**Protein distribution across raw grass, press pulp and green juice from perennial ryegrass (Lolium perenne) shoots**

Freshly harvested shoots of perennial ryegrass grown in a climate chamber were passed through a screw-press juicer, the first step of green biorefining. This step splits the biomass into a protein-rich green juice and a fibrous pulp residue, and each was compared with the unpressed grass. Because few ryegrass sequences are catalogued, proteins were identified against ryegrass entries together with the reference proteome of the related grass Brachypodium distachyon, so most proteins carry Brachypodium identifiers.

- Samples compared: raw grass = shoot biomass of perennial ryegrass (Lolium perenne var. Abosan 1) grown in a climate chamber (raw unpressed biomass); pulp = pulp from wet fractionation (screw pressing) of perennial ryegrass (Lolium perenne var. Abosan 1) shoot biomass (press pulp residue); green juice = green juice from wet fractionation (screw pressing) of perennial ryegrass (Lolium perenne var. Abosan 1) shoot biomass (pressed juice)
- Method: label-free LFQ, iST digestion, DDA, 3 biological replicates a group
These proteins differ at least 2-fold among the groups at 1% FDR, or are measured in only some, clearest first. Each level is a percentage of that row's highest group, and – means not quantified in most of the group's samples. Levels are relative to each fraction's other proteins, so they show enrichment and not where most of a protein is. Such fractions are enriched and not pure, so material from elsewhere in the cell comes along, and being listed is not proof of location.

| id | accession | protein name | raw grass | pulp | green juice |
| --- | --- | --- | --- | --- | --- |
| LOC100822901 | I1GNA2 | beta-glucosidase | 49 | 100 | 26 |
| I1GMD6 | I1GMD6 | Histone H4 | 64 | 100 | 37 |
| LOC100821047 | I1HA14 | glutathione transferase | 85 | 100 | 45 |
| I1IDL7 | I1IDL7 | Histone H2B | 66 | 100 | 48 |
| LOC100831056 | I1I9J4 | Superoxide dismutase | 45 | 62 | 100 |

Most proteins partition evenly among the three materials. Among those that differ, a beta-glucosidase, a glutathione transferase and histones H4 and H2B are highest in the pulp; for the beta-glucosidase and the histones this is consistent with cell-wall-associated and nuclear material staying in the fibrous residue. Superoxide dismutase is highest in the green juice. The triplicates of each material were prepared from a single cultivation batch, so they are repeat preparations, not independent biological replicates.